Pseudomonas aeruginosa PA14 proteome in exponential and stationary phase after a brief chitobiose exposure [1-259 of 519]

Pseudomonas aeruginosa strain UCBPP-PA14 was grown in RPMI 1640 with 10% LB, a nutrient-poor medium meant to mimic host conditions. Chitobiose ((GlcNAc)2), the N-acetylglucosamine dimer released when chitin is cut by chitinases such as the bacterium's secreted ChiC, was added to about 1 mM at 2 h (exponential phase) or 6 h (stationary phase), with water added to control cultures. Cells were harvested 20 minutes later and their proteins extracted. P. aeruginosa cannot grow on chitin, so the experiment asks whether chitin breakdown products act as a signal.

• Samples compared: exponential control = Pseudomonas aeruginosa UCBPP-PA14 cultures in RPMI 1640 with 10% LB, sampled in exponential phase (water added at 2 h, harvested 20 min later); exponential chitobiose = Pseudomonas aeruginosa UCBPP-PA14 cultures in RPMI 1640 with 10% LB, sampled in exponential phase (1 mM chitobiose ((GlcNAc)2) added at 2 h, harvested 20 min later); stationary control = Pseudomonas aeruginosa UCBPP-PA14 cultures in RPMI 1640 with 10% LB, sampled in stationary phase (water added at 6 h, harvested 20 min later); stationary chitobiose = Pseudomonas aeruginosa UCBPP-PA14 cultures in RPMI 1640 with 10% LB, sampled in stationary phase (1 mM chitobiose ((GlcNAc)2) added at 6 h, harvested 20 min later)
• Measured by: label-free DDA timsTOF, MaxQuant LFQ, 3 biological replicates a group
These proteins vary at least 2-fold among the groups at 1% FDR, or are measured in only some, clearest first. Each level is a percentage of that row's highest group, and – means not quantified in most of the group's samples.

| gene | description | exponential control | exponential chitobiose | stationary control | stationary chitobiose |
| --- | --- | --- | --- | --- | --- |
| phzF1 | Probable phenazine biosynthesis protein | <1 | <1 | 77 | 100 |
| PA14_38220 | Putative siderophore-interacting protein | <1 | <1 | 38 | 100 |
| phzD2 | Phenazine biosynthesis protein PhzD | <1 | <1 | 100 | 86 |
| fumA | Fumarate hydratase class I | 100 | 51 | <1 | <1 |
| PA14_47920 | Putative binding protein component of ABC transporter | <1 | <1 | 100 | 100 |
| pxpA | 5-oxoprolinase subunit A | 71 | 100 | <1 | <1 |
| PA14_64520 | Putative bacterioferritin | 76 | 100 | <1 | – |
| nosZ | Nitrous-oxide reductase | 48 | 100 | <1 | <1 |
| hvn | Putative halovibrin | <1 | <1 | 100 | 95 |
| proX | Putative binding protein component of ABC transporter | <1 | – | 100 | 46 |
| pgl | 6-phosphogluconolactonase | <1 | <1 | 100 | 88 |
| PA14_13130 | DUF1302 domain-containing protein | <1 | <1 | 100 | 75 |
| pvdL | PvdL | <1 | <1 | 100 | 69 |
| PA14_20960 | Putativ isomerase | <1 | <1 | 100 | 74 |
| phzG1 | Probable pyrodoxamine 5-phosphate oxidase | <1 | <1 | 100 | 94 |
| sodM | Superoxide dismutase | <1 | <1 | 90 | 100 |
| lasB | Elastase | <1 | <1 | 100 | 89 |
| PA14_48400 | Uncharacterized protein | 66 | 100 | 1 | <1 |
| fixR | Putative short-chain alcohol dehydrogenase | <1 | <1 | 97 | 100 |
| phzM | Probable phenazine-specific methyltransferase | <1 | <1 | 100 | 91 |
| lap | Aminopeptidase | <1 | – | 100 | 32 |
| gltK | Putative ATP-binding component of ABC transporter | <1 | 1 | 77 | 100 |
| fumC1 | Fumarate hydratase class II | 4 | <1 | 77 | 100 |
| potF | Putative periplasmic spermidine/putrescine-binding protein | 2 | <1 | 86 | 100 |
| PA14_59220 | Pyocin S5 | <1 | <1 | 100 | 65 |
| gnd | Gluconate dehydrogenase | 19 | 100 | <1 | 2 |
| lecB | Fucose-binding lectin PA-IIL | 28 | 100 | – | <1 |
| nirS | Nitrite reductase | 92 | 100 | 1 | 2 |
| katA | Catalase | 37 | 100 | <1 | <1 |
| thiE | Thiamine-phosphate synthase | 2 | <1 | 100 | 69 |
| PA14_24600 | Putative carboxypeptidase | 22 | 100 | <1 | <1 |
| PA14_08460 | Putative 2-nitropropane dioxygenase | <1 | <1 | 59 | 100 |
| fdnG | Formate dehydrogenase-O, major subunit | 20 | 100 | <1 | <1 |
| PA14_45830 | Putative flagellar hook-length control protein FliK | 60 | 100 | <1 | 1 |
| PA14_64900 | Putative binding protein component of ABC transporter | 2 | 4 | 100 | 73 |
| pcrH | Regulatory protein PcrH | 76 | 100 | <1 | 1 |
| PA14_52020 | DUF2066 domain-containing protein | 56 | 100 | 2 | <1 |
| lasA | Protease LasA | – | <1 | 100 | 77 |
| acsB | Acetyl-coenzyme A synthetase | 4 | 2 | 83 | 100 |
| PA14_33830 | Transcriptional repressor | <1 | – | 100 | 57 |
| cspD | Cold shock-like protein CspD | 1 | <1 | 36 | 100 |
| pvdH | L-2,4-diaminobutyrate:2-ketoglutarate 4-aminotransferase, PvdH | <1 | <1 | 100 | 86 |
| hisC | Putative aminotransferase | <1 | <1 | 83 | 100 |
| opbA | Porin | 2 | 4 | 100 | 83 |
| PA14_62390 | Putative metal-binding protein | 66 | 100 | 3 | 2 |
| PA14_16260 | Putative oxidoreductase, FAD/FMN-binding | 4 | 2 | 67 | 100 |
| PA14_49530 | DUF2195 family protein | <1 | <1 | 100 | 42 |
| fpvA | Ferripyoverdine receptor | 3 | <1 | 100 | 88 |
| accD | Acetyl-coenzyme A carboxylase carboxyl transferase subunit beta | 100 | 60 | 4 | 3 |
| pvdJ | PvdJ | <1 | 5 | 100 | 83 |
| phzS | Flavin-containing monooxygenase | 2 | 2 | 84 | 100 |
| PA14_16740 | Putative carboxyvinyl-carboxyphosphonate phosphorylmutase | 1 | 1 | 100 | 60 |
| pyoS3A | Pyocin killing protein | <1 | 2 | 41 | 100 |
| narG | Nitrate reductase (quinone) | 11 | 100 | <1 | 1 |
| PA14_50820 | Probable esterase | <1 | 1 | 100 | 95 |
| tex | Putative transcriptional accessory protein | 100 | 23 | <1 | <1 |
| cheY | Putative two-component response regulator | <1 | 3 | 100 | 91 |
| yciO | Putative SUA5/yciO/yrdC family:Sua5/YciO/YrdC/YwlC protein family | <1 | <1 | 65 | 100 |
| PA14_69110 | Putative oxidoreductase, zinc-binding | 2 | 2 | 100 | 89 |
| PA14_72760 | Putative beta-lactamase | 2 | – | 100 | 84 |
| PA14_72360 | Inhibitor of vertebrate lysozyme | 3 | 4 | 100 | 53 |
| accA | Acetyl-coenzyme A carboxylase carboxyl transferase subunit alpha | 100 | 71 | 4 | 4 |
| PA14_28960 | PhnB-like domain-containing protein | 2 | 1 | 98 | 100 |
| nuoE | NADH dehydrogenase I subunit E | 58 | 100 | 2 | 4 |
| PA14_04640 | Putative SAM-dependent methyltransferase | 25 | 100 | 2 | 1 |
| aspA | Aspartate ammonia-lyase | 100 | 63 | 5 | 3 |
| PA14_38340 | Putative ring-cleaving dioxygenase | 3 | 3 | 82 | 100 |
| hldD | ADP-L-glycero-D-manno-heptose-6-epimerase | 44 | 100 | – | 1 |
| PA14_56990 | Chromosome partitioning protein ParB | 3 | 3 | 100 | 33 |
| PA14_28340 | Putative peroxidase | 60 | 100 | 3 | 3 |
| fusA2 | Elongation factor G | 9 | 3 | 100 | 82 |
| PA14_71780 | Putative transcriptional regulator, RpiR family | 100 | 92 | 2 | 2 |
| PA14_61990 | Chromosome partitioning protein ParA | 100 | 19 | 1 | 2 |
| PA14_13600 | Putative binding protein component of ABC transpor | 2 | – | 92 | 100 |
| PA14_11910 | MaoC-like domain-containing protein | 6 | 5 | 100 | 92 |
| lpxD | UDP-3-O-acylglucosamine N-acyltransferase | 100 | 73 | 3 | 5 |
| yliI | Putative dehydrogenase | 2 | 1 | 100 | 57 |
| mmsB | 3-hydroxyisobutyrate dehydrogenase | 3 | 3 | 100 | 89 |
| napA | Periplasmic nitrate reductase | 59 | 100 | 2 | 4 |
| accB | Biotin carboxyl carrier protein of acetyl-CoA carboxylase | 77 | 100 | 6 | 7 |
| yjgR | AAA domain-containing protein | 1 | 6 | 89 | 100 |
| PA14_53850 | Probable oxidoreductase | 3 | 2 | 70 | 100 |
| fpvB | Type I ferripyoverdine receptor, FpvB | 4 | 2 | 91 | 100 |
| PA14_24370 | Alpha/beta hydrolase | 5 | 3 | 100 | 81 |
| cpbD | Chitin-binding protein CbpD | 9 | 4 | 100 | 66 |
| omlA | Outer membrane protein assembly factor BamE | 99 | 100 | 2 | 2 |
| PA14_56510 | Lipid/polyisoprenoid-binding YceI-like domain-containing protein | 3 | 2 | 100 | 77 |
| PA14_62690 | Osmotically-inducible protein Y | 6 | 7 | 100 | 82 |
| ycaL | Putative putative Zn-dependent protease with chaperone function | 56 | 100 | 5 | 4 |
| PA14_13110 | Probable medium-chain acyl-CoA ligase | 6 | 4 | 62 | 100 |
| fklB | Peptidyl-prolyl cis-trans isomerase | 73 | 100 | 6 | 6 |
| PA14_16360 | Putative oxidase | 61 | 100 | 7 | 5 |
| PA14_33900 | Putative aldehyde dehydrogenase | 54 | 100 | 6 | 4 |
| PA14_72930 | Tim44-like domain-containing protein | 48 | 100 | 8 | 5 |
| gyrA | DNA gyrase subunit A | 100 | 20 | 5 | 3 |
| prpD | 2-methylcitrate dehydratase | 10 | 2 | 80 | 100 |
| pyoS3I | Immunity protein S3I structureal protein | 3 | 3 | 100 | 70 |
| PA14_50900 | UPF0225 protein PA14_50900 | 4 | 3 | 100 | 95 |
| fadD2 | Long-chain-fatty-acid--CoA ligase | 6 | 4 | 100 | 77 |
| bfrB | Bacterioferritin | 64 | 100 | 3 | 5 |
| tpm | Thiopurine S-methyltransferase | 16 | 2 | 86 | 100 |
| PA14_61360 | Putative acetyltransferase | 100 | 45 | 5 | 4 |
| dipZ2 | Thiol:disulfide interchange protein DsbD | – | 2 | 100 | 36 |
| rpoZ | DNA-directed RNA polymerase subunit omega | 53 | 100 | 2 | 4 |
| PA14_11890 | Oxidoreductase | 4 | 2 | 100 | 71 |
| PA14_72690 | Putative glutamine synthetase | 100 | 3 | 1 | <1 |
| pchB | Chorismate mutase | 2 | – | 100 | 49 |
| miaB | tRNA-2-methylthio-N(6)-dimethylallyladenosine synthase | 100 | 71 | 5 | 4 |
| glpD | Glycerol-3-phosphate dehydrogenase | 55 | 100 | – | 2 |
| aldG | Putative oxidoreductase | 51 | 100 | 4 | 6 |
| aguB | N-carbamoylputrescine amidohydrolase | 68 | 100 | 3 | 4 |
| PA14_61980 | Chromosome partitioning protein | 40 | 100 | 5 | 6 |
| dppF | Di/tripeptide transport ATP-binding protein DppF | 100 | 68 | 2 | 9 |
| bioA | Putative pyridoxal-dependent aminotransferase | 8 | 5 | 78 | 100 |
| aroQ1 | 3-dehydroquinate dehydratase | 58 | 100 | 4 | 3 |
| fliH | Probable flagellar assembly protein | 100 | 97 | 3 | 7 |
| maiA | Maleylacetoacetate isomerase | 12 | 5 | 100 | 100 |
| pchH | Putative ATP-binding component of ABC transporter | 2 | – | 100 | 77 |
| PA14_46830 | YCII-related domain-containing protein | 3 | – | 100 | 86 |
| cheB | Protein-glutamate methylesterase/protein-glutamine glutaminase | 2 | 5 | 91 | 100 |
| PA14_21900 | Putative HAD-superfamily hydrolase | 3 | 2 | 100 | 85 |
| rplL | Large ribosomal subunit protein bL12 | 73 | 100 | 8 | 6 |
| cpg2 | Carboxypeptidase G2 | 5 | 5 | 100 | 90 |
| purF | Amidophosphoribosyltransferase | 100 | 67 | 7 | 9 |
| thiC | Phosphomethylpyrimidine synthase | 100 | 41 | 2 | 4 |
| acdA | Putative acyl-CoA dehydrogenase | 10 | 7 | 56 | 100 |
| uspA | Putative universal stress protein | 2 | 4 | 53 | 100 |
| yhfP | Putative alcohol dehydrogenase, zinc-containing | 4 | 3 | 83 | 100 |
| argF | Ornithine carbamoyltransferase | 74 | 100 | 5 | 7 |
| rhlR | Acylhomoserine lactone dependent transcriptional regulator | 6 | 6 | 100 | 94 |
| tgt | Queuine tRNA-ribosyltransferase | 72 | 100 | 6 | 9 |
| leuD | 3-isopropylmalate dehydratase small subunit | 94 | 100 | 8 | 6 |
| PA14_04890 | Putative zinc protease | 22 | 100 | 3 | 3 |
| ilvD | Dihydroxy-acid dehydratase | 78 | 100 | 8 | 9 |
| apeB | Probable M18 family aminopeptidase 2 | 52 | 100 | 3 | 3 |
| rnt | Ribonuclease T | 93 | 100 | 6 | 5 |
| nuoG | NADH-quinone oxidoreductase | 100 | 73 | 6 | 8 |
| opmD | Outer membrane protein | 4 | 7 | 100 | 42 |
| PA14_61410 | PhnB-like domain-containing protein | 5 | 3 | 81 | 100 |
| PA14_36980 | Putative outer membrane protein | 2 | 5 | 100 | 30 |
| cyp23 | Cytochrome P450 | 4 | 3 | 36 | 100 |
| pdxJ | Pyridoxine 5'-phosphate synthase | 71 | 100 | 5 | 2 |
| PA14_66010 | Putative oxidoreductase | 4 | 2 | 91 | 100 |
| glpK | Glycerol kinase | 61 | 100 | 6 | 8 |
| PA14_70740 | Putative exported protein | 6 | 13 | 66 | 100 |
| PA14_58580 | PKHD-type hydroxylase PA14_58580 | 61 | 100 | 3 | 5 |
| PA14_21960 | Putative ABC transporter, periplasmic substrate-binding protein | 8 | 16 | 100 | 67 |
| fabF1 | 3-oxoacyl-[acyl-carrier-protein] synthase 2 | 63 | 100 | 8 | 9 |
| algU | RNA polymerase sigma factor | 48 | 100 | 7 | 5 |
| PA14_49330 | Dienelactone hydrolase domain-containing protein | 8 | 9 | 100 | 61 |
| pchP | Phosphorylcholine phosphatase | 8 | 5 | 100 | 90 |
| estA | Esterase EstA | 8 | 13 | 100 | 64 |
| PA14_00570 | Curli production assembly/transport component CsgG | 95 | 100 | 8 | 5 |
| PA14_64470 | MOSC domain-containing protein | 6 | 7 | 100 | 80 |
| ssuA | Putative periplasmic aliphatic sulfonate-binding protein | 14 | 3 | 91 | 100 |
| grpE | Protein GrpE | 76 | 100 | 8 | 11 |
| PA14_68480 | Chorismate mutase | 22 | 3 | 100 | 46 |
| hflX | GTPase HflX | 100 | 10 | 5 | 3 |
| PA14_63370 | Putative glycine cleavage system H protein | 2 | – | 100 | 73 |
| phzB1 | Probable phenazine biosynthesis protein | 8 | 12 | 100 | 72 |
| rpsA | 30S ribosomal protein S1 | 53 | 100 | 10 | 8 |
| PA14_67840 | Putative ABC-type amino acid transporter | 29 | 4 | 100 | 67 |
| cysQ | 3(2),5-bisphosphate nucleotidase CysQ | 3 | 5 | 89 | 100 |
| nuoF | NADH-quinone oxidoreductase subunit F | 100 | 62 | 3 | 6 |
| PA14_12450 | Possible acyl-CoA dehydrogenase | 13 | 6 | 63 | 100 |
| PA14_46780 | Glyoxalase/fosfomycin resistance/dioxygenase domain-containing protein | 9 | 11 | 48 | 100 |
| PA14_13140 | DUF1329 domain-containing protein | 12 | 18 | 100 | 86 |
| yafJ | Putative glutamine amidotransferase | 2 | – | 31 | 100 |
| oprH | PhoP/Q and low Mg2+ inducible outer membrane prote | 36 | 100 | 12 | 6 |
| PA14_61720 | Tetratricopeptide repeat protein | 100 | 71 | 3 | 3 |
| argH | Argininosuccinate lyase | 53 | 100 | 5 | 5 |
| rplC | Large ribosomal subunit protein uL3 | 59 | 100 | 9 | 12 |
| adhA | Alcohol dehydrogenase, zinc-containing | 65 | 100 | 6 | 7 |
| PA14_01730 | Polyphosphate kinase | 88 | 100 | 9 | 8 |
| hslV | ATP-dependent protease subunit HslV | 56 | 100 | 8 | 4 |
| PA14_47550 | Glutathione peroxidase | 9 | 15 | 100 | 65 |
| prkA | Uncharacterized protein | 4 | 7 | 100 | 83 |
| rplV | Large ribosomal subunit protein uL22 | 70 | 100 | 13 | 11 |
| codA | Cytosine deaminase | 53 | 100 | 6 | 6 |
| rplI | Large ribosomal subunit protein bL9 | 50 | 100 | 11 | 10 |
| hitA | Ferric iron-binding periplasmic protein HitA | 9 | 8 | 100 | 58 |
| PA14_60960 | DUF3015 domain-containing protein | 7 | 7 | 52 | 100 |
| coaC | Coenzyme A biosynthesis bifunctional protein CoaBC | 100 | 21 | 12 | 4 |
| PA14_51260 | Putative lipoprotein | 68 | 100 | 5 | 7 |
| dut | Deoxyuridine 5'-triphosphate nucleotidohydrolase | 78 | 100 | 9 | 12 |
| fis | DNA-binding protein Fis | 71 | 100 | 8 | 6 |
| astE | Succinylglutamate desuccinylase | 3 | 8 | 100 | 97 |
| rpsT | Small ribosomal subunit protein bS20 | 37 | 100 | 8 | 4 |
| fabB | 3-oxoacyl-[acyl-carrier-protein] synthase 1 | 68 | 100 | 10 | 12 |
| PA14_57570 | Ubiquinol-cytochrome c reductase iron-sulfur subunit | 29 | 100 | 11 | 8 |
| PA14_04810 | Aldehyde dehydrogenase | 4 | 19 | 55 | 100 |
| PA14_19350 | Putative peptidase or cellulase | 7 | 9 | 70 | 100 |
| smpB | SsrA-binding protein | 85 | 100 | 5 | 5 |
| phzB2 | Phenazine biosynthesis protein PhzB 2 | 14 | 10 | 100 | 79 |
| pilY1 | Type IV pilus biogenesis factor PilY1 | 11 | 8 | 100 | 53 |
| tig | Trigger factor | 86 | 100 | 16 | 13 |
| pcrV | Type III secretion protein PcrV | 100 | 88 | 10 | 6 |
| PA14_12540 | Pseudouridine synthase | 48 | 100 | 6 | 7 |
| PA14_05220 | Cystathionine beta-synthase | 16 | 10 | 68 | 100 |
| rlmD | 23S rRNA (uracil(1939)-C(5))-methyltransferase RlmD | 100 | 29 | 3 | 9 |
| pheT | Phenylalanine--tRNA ligase beta subunit | 100 | 43 | 11 | 8 |
| bglX | Periplasmic beta-glucosidase | 100 | 49 | 4 | 5 |
| PA14_57200 | Putative glutathione S-transferase | 13 | 9 | 100 | 95 |
| PA14_67540 | Methyltransferase domain-containing protein | 3 | 4 | 100 | 86 |
| rpe | Ribulose-phosphate 3-epimerase | 56 | 100 | 12 | 9 |
| gltB | Putative binding protein component of ABC sugar transporter | 12 | 14 | 100 | 68 |
| rpsF | Small ribosomal subunit protein bS6 | 76 | 100 | 10 | 13 |
| alr | Alanine racemase | 50 | 100 | 11 | 11 |
| pyrC | Dihydroorotase | 65 | 100 | 10 | 12 |
| ribH | 6,7-dimethyl-8-ribityllumazine synthase | 45 | 100 | 5 | 11 |
| aprI | Alkaline proteinase inhibitor AprI | 6 | 9 | 100 | 64 |
| sodB | Superoxide dismutase | 67 | 100 | 13 | 23 |
| argC | N-acetyl-gamma-glutamyl-phosphate reductase | 53 | 100 | 7 | 7 |
| purE | N5-carboxyaminoimidazole ribonucleotide mutase | 69 | 100 | 10 | 16 |
| phnD | Binding protein component of ABC phosphonate transporter | 7 | 6 | 100 | 66 |
| panB2 | 3-methyl-2-oxobutanoate hydroxymethyltransferase 2 | 100 | 94 | 12 | 17 |
| msrP | Protein-methionine-sulfoxide reductase catalytic subunit MsrP | 13 | 3 | 57 | 100 |
| ssb | Single-stranded DNA-binding protein | 70 | 100 | 9 | 14 |
| PA14_30430 | Thiosulfate sulfurtransferase | 5 | 9 | 97 | 100 |
| mnmG | tRNA uridine 5-carboxymethylaminomethyl modification enzyme MnmG | 100 | 26 | – | 5 |
| PA14_58230 | DUF2135 domain-containing protein | 56 | 100 | 13 | 5 |
| ppk | Polyphosphate kinase | 63 | 100 | 15 | 7 |
| rplO | Large ribosomal subunit protein uL15 | 55 | 100 | 10 | 11 |
| PA14_43790 | Putative aldehyde dehydrogenase | 67 | 100 | – | 7 |
| ppa | Inorganic pyrophosphatase | 71 | 100 | 14 | 12 |
| cysM | Cysteine synthase | 52 | 100 | 12 | 13 |
| clpA | Putative ClpA/B protease ATP binding subunit | 100 | 39 | 13 | 9 |
| sseA | 3-mercaptopyruvate sulfurtransferase | 25 | 7 | 78 | 100 |
| fdhA | Glutathione-independent formaldehyde dehydrogenase | 22 | 4 | 56 | 100 |
| infB | Translation initiation factor IF-2 | 100 | 42 | 16 | 11 |
| rpsB | Small ribosomal subunit protein uS2 | 64 | 100 | 15 | 12 |
| PA14_22330 | Putative glycine betaine-binding protein | 11 | 22 | 100 | 72 |
| PA14_02450 | Putative NAD(P) transhydrogenase, subunit alpha part 1 | 22 | 8 | 100 | 96 |
| hslU | ATP-dependent protease ATPase subunit HslU | 100 | 77 | 13 | 13 |
| PA14_62680 | CsbD-like domain-containing protein | 8 | 18 | 100 | 47 |
| dcd2 | Putative deoxycytidine deaminase | 55 | 100 | 10 | 8 |
| pfpI | Protease PfpI | 14 | 16 | 100 | 92 |
| PA14_13650 | Putative sugar phosphatase | 7 | 7 | 100 | 77 |
| PA14_53810 | Activator of Hsp90 ATPase homologue 1/2-like C-terminal domain-containing protein | 19 | 9 | 79 | 100 |
| rplQ | Large ribosomal subunit protein bL17 | 69 | 100 | 8 | 15 |
| PA14_71230 | Nuclear transport factor 2 family protein | 11 | 22 | 96 | 100 |
| icd | Isocitrate dehydrogenase [NADP] | 31 | 12 | 74 | 100 |
| thrH | Homoserine kinase | 81 | 100 | 10 | 16 |
| putA | Bifunctional protein PutA | 100 | 61 | 15 | 12 |
| PA14_72220 | Amino acid abc transporter substrate-binding paat family protein | 83 | 100 | 19 | 13 |
| ydjA | Putative NAD(P)H nitroreductase | 24 | 14 | 97 | 100 |
| ylbA | Uncharacterized protein | 59 | 100 | 7 | 8 |
| PA14_03090 | Putative CBS domain | 27 | 14 | 100 | 99 |
| dnaG | DNA primase | 100 | 44 | 7 | 5 |
| ctpA | Putative carboxyl-terminal protease | 100 | 89 | 16 | 8 |
| xpt | Xanthine phosphoribosyltransferase | 23 | 13 | 83 | 100 |
| pilA | Pilin | 10 | 19 | 100 | 50 |
| gcvT2 | Glycine cleavage system T protein | 32 | 6 | 100 | 77 |
| metZ | O-succinylhomoserine sulfhydrylase | 54 | 100 | 9 | 10 |
| potF4 | Putative periplasmic spermidine/putrescine-binding protein | 23 | 6 | 100 | 44 |
| PA14_33560 | Putative adhesion protein | 5 | – | 100 | 95 |
| PA14_73120 | Putative periplasmic transport protein | 14 | 22 | 100 | 87 |
| PA14_04300 | DUF1508 domain-containing protein | 14 | 17 | 100 | 61 |
| PA14_22420 | DUF2790 domain-containing protein | 66 | 100 | – | 6 |

Phenazine biosynthesis enzymes (PhzF1, PhzD2, PhzG1, PhzM), elastase LasB, pyoverdine synthetase PvdL and the ferripyoverdine receptor FpvB are highest in stationary-phase cultures, fitting the quorum-sensing and iron-acquisition programmes that switch on at high cell density, while ribosomal proteins run higher in exponential-phase cultures. Because chitobiose exposure lasted only 20 minutes, growth phase rather than the sugar accounts for most of the variation across these four groups.